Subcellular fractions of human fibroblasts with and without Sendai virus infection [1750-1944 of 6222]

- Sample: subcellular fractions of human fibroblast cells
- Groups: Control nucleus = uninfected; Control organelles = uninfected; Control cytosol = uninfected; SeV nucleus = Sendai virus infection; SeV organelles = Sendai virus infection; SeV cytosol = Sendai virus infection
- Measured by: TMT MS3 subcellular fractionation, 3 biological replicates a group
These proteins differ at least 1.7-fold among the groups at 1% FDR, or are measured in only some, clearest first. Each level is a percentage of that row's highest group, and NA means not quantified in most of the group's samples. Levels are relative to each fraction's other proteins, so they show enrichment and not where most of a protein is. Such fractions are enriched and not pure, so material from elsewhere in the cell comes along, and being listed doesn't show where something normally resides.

| symbol | protein | Control nucleus | Control organelles | Control cytosol | SeV nucleus | SeV organelles | SeV cytosol |
| --- | --- | --- | --- | --- | --- | --- | --- |
| NBN | Nibrin | 100 | 21 | 19 | 100 | 18 | 17 |
| PTEN | Phosphatidylinositol 3,4,5-trisphosphate 3-phosphatase and dual-specificity protein phosphatase PTEN | 18 | 23 | 86 | 17 | 25 | 100 |
| CD59 | CD59 glycoprotein | 56 | 100 | 15 | 57 | 93 | 16 |
| TAPBP | Tapasin | 76 | 69 | 18 | 100 | 75 | 15 |
| CIAO2B | Cytosolic iron-sulfur assembly component 2B | 16 | 16 | 100 | 16 | 16 | 88 |
| INTS6 | Integrator complex subunit 6 | 100 | 26 | 21 | 95 | 20 | 21 |
| IK | Protein Red | 100 | 18 | 18 | 85 | 18 | 16 |
| APPL2 | DCC-interacting protein 13-beta | 21 | 32 | 100 | 23 | 34 | 92 |
| CYBA | Cytochrome b-245 light chain | 64 | 100 | 16 | 69 | 83 | 17 |
| CCN1 | CCN family member 1 | 19 | 74 | 31 | 23 | 100 | 41 |
| ZNF143 | Zinc finger protein 143 | 85 | 14 | 19 | 100 | 13 | 18 |
| MRTFB | Myocardin-related transcription factor B | 16 | 19 | 100 | 18 | 18 | 89 |
| KRI1 | Protein KRI1 homolog | 100 | 21 | 19 | 90 | 20 | 17 |
| SIRT2 | NAD-dependent protein deacetylase sirtuin-2 | 16 | 36 | 100 | 17 | 36 | 95 |
| VPS26A | Vacuolar protein sorting-associated protein 26A | 19 | 42 | 93 | 20 | 46 | 100 |
| USP7 | Ubiquitin carboxyl-terminal hydrolase 7 | 100 | 22 | 74 | 92 | 21 | 83 |
| VIRMA | Protein virilizer homolog | 92 | 21 | 22 | 100 | 20 | 19 |
| CHAF1A | Chromatin assembly factor 1 subunit A | 100 | 23 | 21 | 93 | 20 | 19 |
| SKP1 | S-phase kinase-associated protein 1 | 32 | 23 | 100 | 33 | 22 | 92 |
| FAM114A2 | Protein FAM114A2 | 21 | 39 | 100 | 21 | 40 | 99 |
| MRPL46 | Large ribosomal subunit protein mL46 | 83 | 100 | 20 | 77 | 94 | 18 |
| UAP1L1 | UDP-N-acetylhexosamine pyrophosphorylase-like protein 1 | 22 | 16 | 95 | 16 | 16 | 100 |
| SLC20A2 | Sodium-dependent phosphate transporter 2 | 52 | 93 | 15 | 64 | 100 | 14 |
| HS1BP3 | HCLS1-binding protein 3 | 15 | 22 | 100 | 16 | 22 | 92 |
| RBM17 | Splicing factor 45 | 100 | 19 | 30 | 90 | 17 | 25 |
| ATP5MG | ATP synthase F(0) complex subunit g, mitochondrial | 75 | 99 | 18 | 77 | 100 | 16 |
| NEK1 | Serine/threonine-protein kinase Nek1 | 21 | 34 | 99 | 20 | 39 | 100 |
| MARCKS | Myristoylated alanine-rich C-kinase substrate | 17 | 48 | 100 | 17 | 47 | 95 |
| CDC25B | M-phase inducer phosphatase 2 | 29 | 28 | 100 | 17 | 26 | 76 |
| PARL | Presenilin-associated rhomboid-like protein, mitochondrial | 95 | 99 | 15 | 80 | 100 | 14 |
| APOOL | MICOS complex subunit MIC27 | 79 | 100 | 16 | 77 | 86 | 14 |
| PRPF31 | U4/U6 small nuclear ribonucleoprotein Prp31 | 100 | 24 | 28 | 98 | 24 | 27 |
| EI24 | Etoposide-induced protein 2.4 homolog | 77 | 100 | 14 | 70 | 95 | 15 |
| MED21 | Mediator of RNA polymerase II transcription subunit 21 | 100 | 16 | 20 | 88 | 14 | 19 |
| RNF20 | E3 ubiquitin-protein ligase BRE1A | 100 | 25 | 24 | 92 | 19 | 23 |
| RCOR1 | REST corepressor 1 | 83 | 16 | 26 | 100 | 14 | 29 |
| RBM34 | RNA-binding protein 34 | 100 | 21 | 18 | 91 | 19 | 17 |
| NUP50 | Nuclear pore complex protein Nup50 | 100 | 20 | 44 | 93 | 17 | 52 |
| CGGBP1 | CGG triplet repeat-binding protein 1 | 89 | 20 | 17 | 100 | 19 | 15 |
| GNPNAT1 | Glucosamine 6-phosphate N-acetyltransferase | 30 | 20 | 100 | 29 | 20 | 94 |
| GTPBP10 | GTP-binding protein 10 | 82 | 99 | 21 | 72 | 100 | 22 |
| TBC1D2B | TBC1 domain family member 2B | 19 | 28 | 100 | 18 | 30 | 91 |
| NFYB | Nuclear transcription factor Y subunit beta | 76 | 12 | 44 | 100 | 14 | 42 |
| KHDRBS1 | KH domain-containing, RNA-binding, signal transduction-associated protein 1 | 100 | 20 | 15 | 97 | 15 | 13 |
| ADAM17 | Disintegrin and metalloproteinase domain-containing protein 17 | 66 | 100 | 23 | 71 | 98 | 20 |
| DDX54 | ATP-dependent RNA helicase DDX54 | 96 | 23 | 26 | 100 | 19 | 24 |
| DNAJC19 | Mitochondrial import inner membrane translocase subunit TIM14 | 71 | 100 | 19 | 69 | 83 | 17 |
| MED13L | Mediator of RNA polymerase II transcription subunit 13-like | 92 | 18 | 18 | 100 | 19 | 28 |
| GAB1 | GRB2-associated-binding protein 1 | 18 | 25 | 100 | 18 | 27 | 92 |
| GNB1L | Guanine nucleotide-binding protein subunit beta-like protein 1 | 17 | 29 | 86 | 18 | 30 | 100 |
| EZH1 | Histone-lysine N-methyltransferase EZH1 | 100 | 16 | 17 | 94 | 18 | 16 |
| CCDC25 | Coiled-coil domain-containing protein 25 | 20 | 22 | 100 | 19 | 24 | 99 |
| CYP27A1 | Sterol 26-hydroxylase, mitochondrial | 57 | 100 | 13 | 49 | 82 | 12 |
| MRPL53 | Large ribosomal subunit protein mL53 | 91 | 100 | 18 | 80 | 91 | 15 |
| KDSR | 3-ketodihydrosphingosine reductase | 52 | 100 | 19 | 56 | 83 | 18 |
| PTPN11 | Tyrosine-protein phosphatase non-receptor type 11 | 23 | 28 | 90 | 25 | 29 | 100 |
| ZC3H4 | Zinc finger CCCH domain-containing protein 4 | 95 | 24 | 37 | 100 | 20 | 30 |
| SMYD3 | Histone-lysine N-methyltransferase SMYD3 | 18 | 32 | 87 | 19 | 30 | 100 |
| FAM107B | Protein FAM107B | 19 | 25 | 100 | 21 | 29 | 100 |
| QSOX2 | Sulfhydryl oxidase 2 | 44 | 100 | 23 | 45 | 90 | 22 |
| BABAM1 | BRISC and BRCA1-A complex member 1 | 18 | 16 | 100 | 20 | 18 | 94 |
| FAM210A | Protein FAM210A | 75 | 90 | 16 | 64 | 100 | 13 |
| PSMD7 | 26S proteasome non-ATPase regulatory subunit 7 | 31 | 26 | 100 | 29 | 22 | 98 |
| EXOSC10 | Exosome complex component 10 | 100 | 27 | 32 | 99 | 23 | 32 |
| ATP6V1C1 | V-type proton ATPase subunit C 1 | 26 | 47 | 98 | 24 | 51 | 100 |
| SLC25A24 | Mitochondrial adenyl nucleotide antiporter SLC25A24 | 72 | 100 | 17 | 69 | 88 | 18 |
| RBBP5 | Retinoblastoma-binding protein 5 | 91 | 20 | 25 | 100 | 16 | 24 |
| ADAM10 | Disintegrin and metalloproteinase domain-containing protein 10 | 68 | 97 | 19 | 65 | 100 | 18 |
| RPP30 | Ribonuclease P protein subunit p30 | 100 | 20 | 26 | 95 | 18 | 25 |
| CAMK4 | Calcium/calmodulin-dependent protein kinase type IV | 19 | 29 | 94 | 18 | 28 | 100 |
| MYO1E | Unconventional myosin-Ie | 18 | 27 | 92 | 19 | 28 | 100 |
| MTCH2 | Mitochondrial carrier homolog 2 | 82 | 77 | 16 | 81 | 100 | 15 |
| ARHGAP31 | Rho GTPase-activating protein 31 | 26 | 34 | 92 | 21 | 34 | 100 |
| UBAC1 | Ubiquitin-associated domain-containing protein 1 | 15 | 26 | 87 | 19 | 26 | 100 |
| SLC35F6 | Solute carrier family 35 member F6 | 34 | 100 | 13 | 39 | 95 | 12 |
| ARL6 | ADP-ribosylation factor-like protein 6 | 21 | 60 | 96 | 19 | 54 | 100 |
| SPRY4 | Protein sprouty homolog 4 | 43 | 99 | 21 | 42 | 100 | 20 |
| CRIM1 | Cysteine-rich motor neuron 1 protein | 58 | 100 | 22 | 55 | 94 | 23 |
| BET1L | BET1-like protein | 40 | 100 | 17 | 44 | 94 | 15 |
| ECI2 | Enoyl-CoA delta isomerase 2 | 70 | 100 | 22 | 65 | 86 | 16 |
| RBM15B | Putative RNA-binding protein 15B | 96 | 25 | 16 | 100 | 25 | 16 |
| XRN2 | 5'-3' exoribonuclease 2 | 99 | 21 | 35 | 100 | 21 | 34 |
| CCNT1 | Cyclin-T1 | 86 | 21 | 24 | 100 | 21 | 19 |
| AP3D1 | AP-3 complex subunit delta-1 | 21 | 57 | 95 | 22 | 54 | 100 |
| CAND1 | Cullin-associated NEDD8-dissociated protein 1 | 37 | 25 | 90 | 37 | 25 | 100 |
| RAB15 | Ras-related protein Rab-15 | 35 | 93 | 17 | 40 | 100 | 17 |
| CRLF3 | Cytokine receptor-like factor 3 | 16 | 18 | 95 | 17 | 24 | 100 |
| RBM12 | RNA-binding protein 12 | 100 | 25 | 71 | 92 | 23 | 78 |
| TMED2 | Transmembrane emp24 domain-containing protein 2 | 45 | 96 | 25 | 45 | 100 | 24 |
| GOLGA5 | Golgin subfamily A member 5 | 48 | 100 | 24 | 47 | 93 | 22 |
| ATG5 | Autophagy protein 5 | 22 | 36 | 94 | 24 | 37 | 100 |
| SLC25A5 | ADP/ATP translocase 2 | 64 | 100 | 14 | 65 | 86 | 11 |
| UBQLN4 | Ubiquilin-4 | 37 | 20 | 100 | 39 | 19 | 94 |
| SMARCA1 | SWI/SNF-related matrix-associated actin-dependent regulator of chromatin subfamily A member 1 | 89 | 27 | 20 | 100 | 26 | 20 |
| FYTTD1 | UAP56-interacting factor | 100 | 21 | 24 | 97 | 17 | 18 |
| H1-4 | Histone H1.4 | 87 | 29 | 7 | 100 | 18 | 6 |
| ATF7IP | Activating transcription factor 7-interacting protein 1 | 89 | 20 | 36 | 100 | 18 | 30 |
| TSPAN6 | Tetraspanin-6 | 34 | 74 | 15 | 33 | 100 | 16 |
| NADSYN1 | Glutamine-dependent NAD(+) synthetase | 12 | 17 | 92 | 14 | 33 | 100 |
| PHF3 | PHD finger protein 3 | 100 | 21 | 19 | 91 | 20 | 16 |
| EIF4H | Eukaryotic translation initiation factor 4H | 24 | 22 | 100 | 25 | 28 | 82 |
| CSTF2 | Cleavage stimulation factor subunit 2 | 97 | 17 | 30 | 100 | 16 | 30 |
| NEMP1 | Nuclear envelope integral membrane protein 1 | 100 | 29 | 13 | 97 | 25 | 12 |
| DLGAP5 | Disks large-associated protein 5 | 21 | 20 | 96 | 21 | 25 | 100 |
| HNRNPLL | Heterogeneous nuclear ribonucleoprotein L-like | 100 | 22 | 16 | 94 | 20 | 16 |
| PRCC | Proline-rich protein PRCC | 72 | 16 | 32 | 100 | 14 | 28 |
| ACYP1 | Acylphosphatase-1 | 21 | 19 | 92 | 23 | 20 | 100 |
| MORC3 | MORC family CW-type zinc finger protein 3 | 87 | 20 | 23 | 100 | 20 | 21 |
| BCL2L2 | Bcl-2-like protein 2 | 95 | 22 | 26 | 100 | 23 | 24 |
| C2orf49 | Ashwin | 100 | 23 | 18 | 99 | 17 | 17 |
| GOPC | Golgi-associated PDZ and coiled-coil motif-containing protein | 20 | 18 | 100 | 20 | 25 | 85 |
| DDHD2 | Triacylglycerol hydrolase DDHD2 | 10 | 25 | 100 | 12 | 25 | 91 |
| GNG12 | Guanine nucleotide-binding protein G(I)/G(S)/G(O) subunit gamma-12 | 57 | 100 | 18 | 53 | 94 | 14 |
| ELOA | Elongin-A | 92 | 24 | 24 | 100 | 20 | 24 |
| DPF1 | Zinc finger protein neuro-d4 | 100 | 14 | 13 | 88 | 11 | 11 |
| MYO1C | Unconventional myosin-Ic | 70 | 100 | 22 | 69 | 100 | 24 |
| HDGFL3 | Hepatoma-derived growth factor-related protein 3 | 100 | 13 | 33 | 93 | 12 | 30 |
| AHCTF1 | Protein ELYS | 83 | 18 | 20 | 100 | 17 | 18 |
| HABP2 | Factor VII-activating protease | 14 | 75 | 35 | 16 | 100 | 42 |
| HSDL2 | Hydroxysteroid dehydrogenase-like protein 2 | 69 | 100 | 20 | 68 | 88 | 22 |
| PANK2 | Pantothenate kinase 2, mitochondrial | 11 | 15 | 93 | 12 | 17 | 100 |
| ZFYVE19 | Abscission/NoCut checkpoint regulator | 19 | 19 | 96 | 20 | 22 | 100 |
| DECR1 | 2,4-dienoyl-CoA reductase [(3E)-enoyl-CoA-producing], mitochondrial | 71 | 100 | 19 | 68 | 80 | 19 |
| ACTA2 | Actin, aortic smooth muscle | 28 | 22 | 99 | 29 | 26 | 100 |
| RECQL | ATP-dependent DNA helicase Q1 | 93 | 34 | 18 | 100 | 28 | 17 |
| TEX10 | Testis-expressed protein 10 | 100 | 25 | 23 | 97 | 21 | 21 |
| KMT2A | Histone-lysine N-methyltransferase 2A | 98 | 33 | 24 | 100 | 32 | 23 |
| COPE | Coatomer subunit epsilon | 22 | 31 | 100 | 22 | 38 | 98 |
| STAM | Signal transducing adapter molecule 1 | 21 | 47 | 100 | 23 | 51 | 89 |
| RIF1 | Telomere-associated protein RIF1 | 82 | 20 | 19 | 100 | 17 | 17 |
| NECTIN3 | Nectin-3 | 63 | 100 | 13 | 51 | 82 | 12 |
| ARHGAP1 | Rho GTPase-activating protein 1 | 22 | 35 | 100 | 22 | 40 | 97 |
| SPTLC1 | Serine palmitoyltransferase 1 | 72 | 100 | 24 | 72 | 97 | 23 |
| IMPACT | Protein IMPACT | 14 | 23 | 100 | 13 | 23 | 98 |
| IRF9 | Interferon regulatory factor 9 | 22 | 15 | 54 | 61 | 22 | 100 |
| MAVS | Mitochondrial antiviral-signaling protein | 81 | 100 | 19 | 47 | 59 | 24 |
| IRF2BP1 | Interferon regulatory factor 2-binding protein 1 | 100 | 23 | 35 | 100 | 17 | 34 |
| TMEM11 | Transmembrane protein 11, mitochondrial | 88 | 100 | 18 | 74 | 75 | 16 |
| OTULIN | Ubiquitin thioesterase otulin | 16 | 26 | 100 | 18 | 29 | 100 |
| EEF1A2 | Elongation factor 1-alpha 2 | 25 | 39 | 95 | 28 | 40 | 100 |
| PRKAR2B | cAMP-dependent protein kinase type II-beta regulatory subunit | 25 | 24 | 98 | 24 | 26 | 100 |
| EXOSC5 | Exosome complex component RRP46 | 92 | 22 | 31 | 100 | 18 | 34 |
| UFSP2 | Ufm1-specific protease 2 | 67 | 100 | 22 | 67 | 81 | 20 |
| WBP11 | WW domain-binding protein 11 | 99 | 23 | 24 | 100 | 21 | 22 |
| LSM8 | U6 snRNA-associated Sm-like protein LSm8 | 100 | 16 | 36 | 92 | 13 | 29 |
| PRPS1 | Ribose-phosphate pyrophosphokinase 1 | 12 | 22 | 100 | 14 | 26 | 84 |
| UTP20 | Small subunit processome component 20 homolog | 100 | 29 | 24 | 100 | 22 | 22 |
| SLC25A4 | ADP/ATP translocase 1 | 81 | 100 | 20 | 77 | 92 | 18 |
| PWP2 | Periodic tryptophan protein 2 homolog | 97 | 26 | 20 | 100 | 20 | 17 |
| VAMP7 | Vesicle-associated membrane protein 7 | 25 | 100 | 21 | 24 | 99 | 21 |
| CXCL12 | Stromal cell-derived factor 1 | 32 | 100 | 19 | 27 | 94 | 21 |
| RAP2C | Ras-related protein Rap-2c | 52 | 100 | 21 | 55 | 94 | 23 |
| SLC25A3 | Solute carrier family 25 member 3 | 68 | 100 | 18 | 62 | 93 | 17 |
| PSMC4 | 26S proteasome regulatory subunit 6B | 34 | 23 | 93 | 37 | 22 | 100 |
| PHF14 | PHD finger protein 14 | 100 | 19 | 20 | 99 | 19 | 18 |
| LYPLA2 | Acyl-protein thioesterase 2 | 22 | 45 | 90 | 19 | 40 | 100 |
| POLR3F | DNA-directed RNA polymerase III subunit RPC6 | 100 | 23 | 66 | 93 | 20 | 71 |
| KCTD9 | BTB/POZ domain-containing protein KCTD9 | 17 | 24 | 94 | 16 | 24 | 100 |
| MPC2 | Mitochondrial pyruvate carrier 2 | 93 | 93 | 12 | 85 | 100 | 11 |
| IMMT | MICOS complex subunit MIC60 | 94 | 100 | 23 | 88 | 100 | 22 |
| FKBP11 | Peptidyl-prolyl cis-trans isomerase FKBP11 | 76 | 76 | 12 | 90 | 100 | 10 |
| CSTF2T | Cleavage stimulation factor subunit 2 tau variant | 90 | 21 | 56 | 100 | 19 | 49 |
| POLR2A | DNA-directed RNA polymerase II subunit RPB1 | 100 | 25 | 41 | 99 | 23 | 36 |
| GYG1 | Glycogenin-1 | 11 | 52 | 58 | 13 | 36 | 100 |
| SLC4A1AP | Kanadaptin | 100 | 26 | 89 | 100 | 23 | 96 |
| CD151 | CD151 antigen | 65 | 99 | 11 | 69 | 100 | 14 |
| SART3 | Spliceosome associated factor 3, U4/U6 recycling protein | 100 | 24 | 54 | 99 | 21 | 55 |
| PFDN4 | Prefoldin subunit 4 | 13 | 19 | 100 | 11 | 23 | 66 |
| CDC42EP3 | Cdc42 effector protein 3 | 34 | 24 | 100 | 25 | 24 | 100 |
| MACO1 | Macoilin | 87 | 99 | 20 | 86 | 100 | 19 |
| ATP9A | Probable phospholipid-transporting ATPase IIA | 37 | 93 | 22 | 35 | 100 | 21 |
| MRPL4 | Large ribosomal subunit protein uL4m | 86 | 100 | 22 | 86 | 91 | 21 |
| VEZT | Vezatin | 68 | 97 | 18 | 66 | 100 | 17 |
| TCP11L1 | T-complex protein 11-like protein 1 | 20 | 29 | 95 | 18 | 35 | 100 |
| DIS3 | Exosome complex exonuclease RRP44 | 99 | 26 | 46 | 100 | 24 | 48 |
| ZNF148 | Zinc finger protein 148 | 92 | 24 | 23 | 100 | 21 | 20 |
| UBLCP1 | Ubiquitin-like domain-containing CTD phosphatase 1 | 23 | 26 | 98 | 20 | 27 | 100 |
| TOMM70 | Mitochondrial import receptor subunit TOM70 | 82 | 100 | 25 | 76 | 98 | 25 |
| SDHB | Succinate dehydrogenase [ubiquinone] iron-sulfur subunit, mitochondrial | 75 | 100 | 21 | 68 | 90 | 23 |
| MIDEAS | Mitotic deacetylase-associated SANT domain protein | 100 | 23 | 18 | 99 | 18 | 16 |
| SUPT5H | Transcription elongation factor SPT5 | 100 | 24 | 75 | 97 | 22 | 87 |
| VMA22 | Vacuolar ATPase assembly protein VMA22 | 92 | 100 | 19 | 85 | 93 | 16 |
| KPTN | KICSTOR complex protein kaptin | 13 | 23 | 84 | 14 | 29 | 100 |
| MICU1 | Calcium uptake protein 1, mitochondrial | 78 | 100 | 21 | 69 | 87 | 17 |
| MEPCE | 7SK snRNA methylphosphate capping enzyme | 100 | 23 | 51 | 96 | 20 | 51 |
| HMOX2 | Heme oxygenase 2 | 72 | 100 | 22 | 74 | 94 | 24 |
| SPRYD7 | SPRY domain-containing protein 7 | 35 | 100 | 20 | 37 | 91 | 19 |
| SEC13 | Protein SEC13 homolog | 18 | 26 | 100 | 19 | 25 | 88 |
| SUPT6H | Transcription elongation factor SPT6 | 100 | 26 | 53 | 97 | 21 | 57 |
| SMC3 | Structural maintenance of chromosomes protein 3 | 100 | 47 | 27 | 96 | 43 | 24 |
| TVP23C | Golgi apparatus membrane protein TVP23 homolog C | 31 | 100 | 21 | 31 | 99 | 17 |
| SLC6A6 | Sodium- and chloride-dependent taurine transporter | 40 | 100 | 11 | 43 | 63 | 13 |
| ZFAND5 | AN1-type zinc finger protein 5 | 20 | 30 | 100 | 17 | 22 | 95 |
| WBP2 | WW domain-binding protein 2 | 16 | 23 | 99 | 15 | 21 | 100 |
| WDR76 | WD repeat-containing protein 76 | 100 | 30 | 20 | 99 | 26 | 20 |